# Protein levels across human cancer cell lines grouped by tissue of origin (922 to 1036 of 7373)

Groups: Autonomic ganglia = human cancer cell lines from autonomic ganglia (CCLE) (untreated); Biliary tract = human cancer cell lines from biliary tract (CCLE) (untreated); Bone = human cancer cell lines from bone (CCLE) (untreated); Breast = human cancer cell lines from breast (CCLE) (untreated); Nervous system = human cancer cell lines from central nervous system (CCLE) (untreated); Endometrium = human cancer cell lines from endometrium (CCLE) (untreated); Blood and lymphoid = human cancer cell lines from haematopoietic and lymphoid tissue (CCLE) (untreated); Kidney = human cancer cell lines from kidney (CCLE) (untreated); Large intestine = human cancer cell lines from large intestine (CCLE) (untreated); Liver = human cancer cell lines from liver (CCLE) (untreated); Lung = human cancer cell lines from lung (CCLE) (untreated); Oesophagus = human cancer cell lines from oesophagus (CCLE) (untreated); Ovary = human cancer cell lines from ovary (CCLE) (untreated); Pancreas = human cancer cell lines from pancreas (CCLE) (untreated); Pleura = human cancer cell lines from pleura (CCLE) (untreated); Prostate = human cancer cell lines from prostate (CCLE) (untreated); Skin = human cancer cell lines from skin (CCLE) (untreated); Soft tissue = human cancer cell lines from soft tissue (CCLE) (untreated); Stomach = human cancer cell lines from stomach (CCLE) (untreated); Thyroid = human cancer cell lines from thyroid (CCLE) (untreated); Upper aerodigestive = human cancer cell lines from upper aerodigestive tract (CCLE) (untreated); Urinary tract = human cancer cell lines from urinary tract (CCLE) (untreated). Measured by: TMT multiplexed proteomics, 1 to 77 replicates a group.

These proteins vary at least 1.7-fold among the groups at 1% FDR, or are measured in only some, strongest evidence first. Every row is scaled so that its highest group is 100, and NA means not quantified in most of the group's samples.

Gene	Name	Autonomic ganglia	Biliary tract	Bone	Breast	Nervous system	Endometrium	Blood and lymphoid	Kidney	Large intestine	Liver	Lung	Oesophagus	Ovary	Pancreas	Pleura	Prostate	Skin	Soft tissue	Stomach	Thyroid	Upper aerodigestive	Urinary tract
ITGAL	Integrin alpha-L	NA	14	14	NA	11	10	100	NA	NA	NA	NA	12	NA	12	NA	NA	NA	11	NA	5	NA	NA
ACSL3	Fatty acid CoA ligase Acsl3	36	86	35	42	56	36	25	37	39	63	47	54	48	59	100	52	96	48	58	59	90	54
CDC42EP4	Cdc42 effector protein 4	100	22	69	63	65	54	17	67	57	47	36	36	46	63	53	59	40	52	71	52	36	47
KLK6	Kallikrein-6	5	13	11	18	9	16	12	12	56	11	11	100	17	15	7	15	11	13	23	9	24	12
KANK2	KN motif and ankyrin repeat domain-containing protein 2	62	64	68	48	85	54	22	85	31	44	39	51	56	42	73	25	41	97	33	100	38	53
TICAM2	TIR domain-containing adapter molecule 2	68	79	58	73	100	80	32	49	65	64	70	61	84	94	96	65	69	86	73	76	81	86
LMF2	Lipase maturation factor 2	31	52	66	59	94	56	28	74	34	63	49	47	62	48	70	62	77	57	33	100	77	49
CACNA2D1	Voltage-dependent calcium channel subunit alpha-2/delta-1	100	10	94	14	33	8	8	41	11	15	35	28	30	40	27	12	18	65	11	39	17	25
PRKCA	Protein kinase C alpha type	54	47	25	14	48	13	11	100	20	28	22	11	17	14	45	14	14	40	18	70	14	17
SYNM	Synemin	63	13	21	16	100	20	13	43	15	16	18	13	29	18	15	17	95	80	11	31	18	18
NIBAN1	Protein Niban 1	24	6	23	19	61	15	27	100	10	13	25	19	24	24	43	23	39	8	20	100	28	35
CSRP2	Cysteine and glycine-rich protein 2	73	46	100	22	66	39	9	49	14	57	31	29	54	18	21	59	47	75	12	41	42	44
GGT1	Glutathione hydrolase 1 proenzyme	NA	43	7	17	10	16	18	100	9	47	9	9	9	16	7	21	6	12	6	5	15	7
PRNP	Major prion protein	37	31	47	27	100	26	17	34	26	38	33	74	20	48	92	31	67	35	43	91	82	78
WDFY4	WD repeat- and FYVE domain-containing protein 4	NA	NA	9	NA	7	7	100	NA	NA	NA	NA	NA	NA	NA	NA	NA	NA	6	NA	21	NA	NA
ZNF184	Zinc finger protein 184	56	24	54	NA	28	39	100	22	47	NA	38	39	NA	24	14	NA	NA	34	37	42	NA	NA
FAH	Fumarylacetoacetase	82	30	27	46	38	23	100	61	32	51	40	37	31	36	49	42	67	30	29	55	28	27
MAZ	Myc-associated zinc finger protein	69	26	81	51	35	45	100	38	45	50	44	46	43	40	19	38	38	50	48	21	64	42
UGCG	Ceramide glucosyltransferase	NA	32	16	26	39	18	12	55	15	34	22	19	25	27	100	19	28	47	30	97	30	33
PACSIN3	Protein kinase C and casein kinase substrate in neurons protein 3	74	51	47	57	36	57	22	28	41	52	40	100	41	53	77	41	43	61	72	51	84	58
FLRT2	Leucine-rich repeat transmembrane protein FLRT2	NA	100	34	NA	6	4	3	NA	NA	NA	NA	NA	5	NA	7	NA	NA	22	NA	NA	12	NA
GSTM2	Glutathione S-transferase Mu 2	17	3	100	5	31	8	11	6	3	7	7	6	14	4	7	12	20	9	5	5	4	4
HNF4A	Hepatocyte nuclear factor 4-alpha	NA	NA	NA	NA	NA	NA	NA	NA	54	100	NA	NA	NA	NA	NA	NA	8	NA	NA	NA	NA	NA
TMT1B	Thiol S-methyltransferase TMT1B	34	49	30	15	34	17	13	44	100	37	22	14	31	24	10	23	21	10	30	11	14	18
COLEC12	Collectin-12	8	NA	11	NA	26	11	5	NA	NA	NA	NA	7	12	6	100	39	NA	15	5	47	8	NA
S100A1	Protein S100-A1	4	NA	5	NA	NA	NA	NA	NA	NA	NA	NA	NA	4	NA	4	NA	100	13	NA	NA	NA	NA
FKBP5	Peptidyl-prolyl cis-trans isomerase FKBP5	45	71	29	36	21	42	100	41	36	47	42	20	32	37	38	74	22	32	23	28	28	21
PRKCZ	Protein kinase C zeta type	NA	NA	18	35	8	63	12	45	45	41	27	28	46	30	100	40	23	14	40	NA	22	14
MYH14	Myosin-14	14	38	16	56	27	36	17	27	86	31	26	39	22	41	26	41	27	29	100	44	27	29
ERRFI1	ERBB receptor feedback inhibitor 1	7	11	15	11	20	12	7	62	12	18	21	15	14	25	20	11	11	100	21	16	15	23
EPHX1	Epoxide hydrolase 1	16	100	35	60	85	50	16	77	32	66	51	50	40	39	23	40	31	33	29	26	30	22
LRRC1	Leucine-rich repeat-containing protein 1	24	60	45	96	37	100	28	35	73	57	39	81	53	89	24	68	31	39	97	44	89	71
IGFBP7	Insulin-like growth factor-binding protein 7	5	6	9	8	59	9	7	100	5	14	10	19	12	9	13	5	42	8	7	64	38	20
CRYBG1	Beta/gamma crystallin domain-containing protein 1	37	14	18	60	43	17	22	57	38	30	32	68	14	31	24	32	13	10	30	23	100	34
CYGB	Cytoglobin	100	NA	NA	NA	NA	NA	NA	3	NA	NA	NA	NA	NA	NA	NA	NA	30	4	NA	5	NA	NA
VPS4B	Vacuolar protein sorting-associated protein 4B	48	27	53	48	34	36	100	47	57	31	41	34	29	40	53	52	52	39	57	39	30	54
POGLUT3	Protein O-glucosyltransferase 3	43	54	100	32	70	30	23	19	35	39	49	36	45	52	87	68	50	97	30	96	31	74
MYO6	Unconventional myosin-VI	43	70	22	71	48	47	20	67	50	40	43	43	40	54	55	100	30	31	66	61	52	68
S100A13	Protein S100-A13	13	24	31	45	45	39	13	60	33	28	34	34	56	64	32	66	61	75	36	100	36	57
SVIL	Supervillin	87	60	60	52	52	60	20	63	42	55	52	87	92	100	21	21	59	75	38	93	77	69
AJUBA	LIM domain-containing protein ajuba	18	26	27	24	14	28	12	26	31	35	23	45	23	27	100	20	15	19	38	48	40	27
POU3F2	POU domain, class 3, transcription factor 2	2	NA	100	NA	NA	NA	NA	NA	NA	NA	NA	NA	NA	NA	2	NA	NA	3	NA	NA	NA	NA
PSME3IP1	PSME3-interacting protein	47	32	35	38	30	42	100	42	47	31	41	44	36	46	32	36	44	42	46	20	36	42
MICAL1	[F-actin]-monooxygenase MICAL1	50	32	23	44	58	33	100	76	58	44	46	30	35	31	54	39	89	60	43	49	34	61
PRCC	Proline-rich protein PRCC	88	32	60	54	31	49	100	39	57	47	49	62	50	49	24	68	40	47	60	15	51	48
RER1	Protein RER1	37	55	46	48	79	44	27	56	43	50	53	51	66	57	65	54	58	55	52	100	69	51
ADAMTS1	A disintegrin and metalloproteinase with thrombospondin motifs 1	NA	NA	15	16	19	29	7	51	5	15	12	19	34	11	58	37	16	72	6	100	24	22
ZNF462	Zinc finger protein 462	100	45	87	48	71	61	25	57	42	44	55	100	49	52	63	59	57	34	59	90	91	56
EIF1AD	Probable RNA-binding protein EIF1AD	43	19	45	44	26	31	100	31	39	33	37	30	28	27	31	22	43	33	45	33	26	30
RNF128	E3 ubiquitin-protein ligase RNF128	NA	NA	NA	NA	NA	NA	NA	NA	68	NA	NA	NA	NA	45	<1	NA	NA	NA	100	10	NA	25
UCC1	Mammalian ependymin-related protein 1	23	100	32	7	39	17	9	41	15	16	27	7	12	16	12	32	19	15	10	4	5	19
TESC		8	76	11	12	11	21	45	14	79	32	19	10	12	26	15	21	17	9	100	9	9	11
NFATC3	Nuclear factor of activated T-cells, cytoplasmic 3	53	22	37	47	22	31	100	30	36	34	33	29	27	23	32	37	34	30	39	22	21	36
PCOLCE	Procollagen C-endopeptidase enhancer 1	100	NA	60	8	78	8	5	7	7	NA	7	6	8	NA	NA	10	10	15	4	NA	7	NA
PEDS1	Plasmanylethanolamine desaturase 1	15	14	19	30	34	31	14	32	18	18	28	36	47	32	27	29	39	51	24	100	71	45
YARS1	Tyrosine--tRNA ligase, cytoplasmic	41	26	42	42	35	35	100	47	49	44	45	34	41	33	47	40	44	37	59	58	27	46
SLFN5	Schlafen family member 5	10	29	18	28	58	20	17	47	27	24	29	33	29	44	100	23	45	16	32	100	60	30
NHSL1	NHS-like protein 1	13	26	56	46	45	54	28	34	62	47	42	83	47	45	23	35	100	42	64	62	66	55
TAGLN	Transgelin	19	14	36	17	24	41	10	17	15	100	13	14	36	18	41	9	10	60	17	56	15	22
SLC12A4	Solute carrier family 12 member 4	40	29	44	48	85	43	21	50	30	51	42	41	50	43	100	36	54	79	40	65	58	54
TIMP2	Metalloproteinase inhibitor 2	80	39	26	30	100	35	14	26	23	23	33	17	35	69	71	45	73	42	39	65	44	44
MPP7	MAGUK p55 subfamily member 7	13	27	34	100	25	89	22	26	71	27	34	81	56	35	24	88	17	35	49	19	68	52
HPCA	Neuron-specific calcium-binding protein hippocalcin	40	51	17	31	66	17	22	85	26	23	48	17	24	54	100	49	38	12	22	65	16	49
CBS	Cystathionine beta-synthase	100	31	91	37	21	38	35	18	14	49	44	16	48	26	23	54	26	74	11	75	13	30
VANGL1	Vang-like protein 1	46	90	68	66	68	76	23	56	38	42	48	100	75	55	41	48	47	43	46	27	75	59
AREG	Amphiregulin	NA	NA	3	4	NA	NA	NA	NA	10	NA	6	43	NA	20	NA	10	NA	NA	44	2	100	40
NARF	Nuclear prelamin A recognition factor	30	18	32	35	36	51	100	26	34	42	36	28	32	28	21	45	46	38	29	29	31	33
DDT	D-dopachrome decarboxylase	89	26	42	47	45	36	100	48	56	40	43	35	46	38	30	57	65	23	43	22	35	38
DCAF7	DDB1- and CUL4-associated factor 7	100	44	54	45	37	42	78	37	47	35	41	42	36	48	23	44	36	43	48	31	42	42
UBE2N	Ubiquitin-conjugating enzyme E2 N	67	26	35	46	34	45	100	43	58	43	48	38	36	46	40	50	55	38	53	34	35	59
MIF	Macrophage migration inhibitory factor	49	23	34	44	29	37	100	47	45	36	38	35	33	33	29	53	52	24	56	29	34	34
LARP6	La-related protein 6	100	NA	26	16	44	NA	6	21	10	10	17	17	20	NA	35	NA	NA	27	22	NA	NA	NA
SDCBP2	Syntenin-2	3	5	NA	8	5	NA	NA	NA	14	NA	5	6	NA	11	2	12	NA	NA	100	NA	10	NA
CLCC1	Chloride channel CLIC-like protein 1	52	86	88	64	100	84	27	59	40	52	57	68	63	60	51	65	55	67	43	57	63	64
APOL2	Apolipoprotein L2	18	30	22	20	66	19	11	100	13	29	18	25	26	31	25	14	26	23	18	32	47	39
LRRC8A	Volume-regulated anion channel subunit LRRC8A	38	59	34	37	54	32	23	43	31	39	41	52	50	49	50	57	35	35	51	73	100	55
GTSF1	Gametocyte-specific factor 1	51	NA	3	4	4	3	100	4	4	5	4	12	5	3	3	NA	5	3	6	5	4	5
EPPK1		NA	18	20	51	16	29	13	13	23	53	15	100	48	31	15	23	11	11	61	13	56	22
PPFIA1	Liprin-alpha-1	20	31	27	31	30	32	20	28	28	28	27	100	33	33	35	26	31	22	28	37	43	26
SLC34A2	Sodium-dependent phosphate transport protein 2B	NA	2	5	NA	NA	68	NA	3	NA	NA	3	3	100	NA	3	NA	NA	3	2	NA	NA	NA
PPIH	Peptidyl-prolyl cis-trans isomerase H	56	34	45	47	37	53	100	37	53	41	51	53	51	44	32	52	45	40	47	31	43	51
DPP4	Dipeptidyl peptidase 4	9	6	7	9	15	26	8	100	26	50	8	7	14	10	19	16	6	8	12	42	10	8
MTPN	Myotrophin	48	24	38	36	32	32	100	51	39	28	39	23	30	34	33	60	66	33	36	31	26	34
CCDC8	Coiled-coil domain-containing protein 8	2	2	43	NA	5	75	6	NA	8	NA	NA	NA	35	5	6	7	8	100	6	3	5	NA
CD274	Programmed cell death 1 ligand 1	NA	49	8	10	22	8	5	10	6	8	12	10	8	18	40	16	9	4	6	100	16	50
POU2F1	POU domain, class 2, transcription factor 1	61	33	45	52	24	70	100	42	64	56	52	65	59	54	30	59	50	42	59	27	45	71
PRR15	Proline-rich protein 15	NA	NA	NA	31	NA	NA	NA	5	100	NA	11	10	NA	16	5	21	NA	NA	62	NA	13	32
MGMT	Methylated-DNA--protein-cysteine methyltransferase	67	51	52	69	10	62	97	100	64	58	37	17	60	65	17	57	19	54	55	30	24	32
ANO1	Anoctamin-1	14	16	7	20	14	11	15	12	41	18	13	19	12	100	NA	20	14	14	78	11	56	14
ITGB6	Integrin beta-6	9	27	11	20	6	13	9	17	19	13	10	39	14	24	8	10	7	10	26	8	100	57
BCL11B	B-cell lymphoma/leukemia 11B	8	4	100	6	3	3	10	NA	7	NA	4	27	7	5	5	7	2	2	18	5	25	4
AHNAK	Neuroblast differentiation-associated protein AHNAK	66	22	34	42	68	54	14	98	44	37	42	46	75	63	86	17	34	54	69	100	64	68
FN1	Fibronectin	6	9	26	8	27	7	7	22	7	34	8	8	11	9	27	10	22	9	9	100	12	22
QDPR	Dihydropteridine reductase	100	43	45	35	41	47	53	46	53	40	42	32	38	41	72	43	98	53	50	56	26	31
ENG	Endoglin	22	5	38	11	61	7	14	15	8	7	10	7	9	11	100	4	26	12	5	54	7	20
HMGN5	High mobility group nucleosome-binding domain-containing protein 5	6	10	100	27	14	30	79	21	32	13	26	11	40	16	10	44	24	12	15	11	12	27
ARHGEF28	Rho guanine nucleotide exchange factor 28	NA	45	17	26	30	31	14	71	33	37	29	24	30	40	100	25	23	20	29	71	35	45
PCMT1	Protein-L-isoaspartate(D-aspartate) O-methyltransferase	30	28	38	53	43	44	100	42	50	46	45	38	34	41	26	50	67	40	38	40	39	42
SMNDC1	Survival of motor neuron-related-splicing factor 30	54	43	60	46	34	58	100	42	61	49	50	54	49	56	26	46	46	45	47	25	58	48
UFM1	Ubiquitin-fold modifier 1	38	16	33	45	30	28	100	51	66	31	36	34	38	32	33	32	46	32	55	35	25	25
ACAA2	3-ketoacyl-CoA thiolase, mitochondrial	50	100	45	39	29	24	68	27	60	45	51	13	37	60	16	16	29	67	43	21	12	27
TMEM51	Transmembrane protein 51	47	NA	14	32	36	46	12	56	48	35	28	43	35	51	34	26	38	100	38	30	58	43
EPN3	Epsin-3	NA	100	10	65	9	42	13	NA	35	NA	19	94	33	47	18	60	12	8	NA	11	81	49
BCAR1	Breast cancer anti-estrogen resistance protein 1	37	38	27	35	35	27	15	60	33	27	35	36	27	35	100	31	28	38	34	55	31	54
L1CAM	Neural cell adhesion molecule L1	100	7	19	28	31	32	8	27	14	13	14	20	75	13	24	13	33	30	15	35	22	23
ACTG1	Actin, cytoplasmic 2	17	42	32	38	27	34	100	28	37	26	33	31	26	25	26	26	25	21	38	19	32	29
FKBP7	Peptidyl-prolyl cis-trans isomerase FKBP7	64	36	100	22	43	34	25	35	21	38	33	12	22	17	20	21	59	86	25	57	13	36
TAX1BP3	Tax1-binding protein 3	33	77	42	48	59	55	21	80	53	50	46	68	51	46	75	39	40	39	66	100	56	66
MST1R	Macrophage-stimulating protein receptor	30	44	31	55	18	100	24	51	68	31	41	59	37	88	12	63	21	24	97	25	94	58
PPID	Peptidyl-prolyl cis-trans isomerase D	100	17	46	38	33	50	83	39	50	44	43	37	42	33	44	36	43	37	59	31	24	37
ABCC3	ATP-binding cassette sub-family C member 3	NA	100	16	24	30	15	12	77	30	18	27	22	20	45	17	21	13	14	37	19	20	18
MLLT11	Protein AF1q	35	NA	100	11	34	7	50	18	NA	21	NA	NA	14	10	11	5	18	26	2	3	NA	19
THBD	Thrombomodulin	7	2	2	3	3	2	2	NA	2	4	4	6	2	12	3	2	3	2	3	100	30	15
RNF138	E3 ubiquitin-protein ligase RNF138	52	37	47	46	35	54	100	36	47	36	43	44	40	33	38	49	47	68	38	22	33	52
RTL8A	Retrotransposon Gag-like protein 8A	56	78	59	43	81	27	18	42	17	47	47	25	53	39	78	58	45	81	25	100	28	46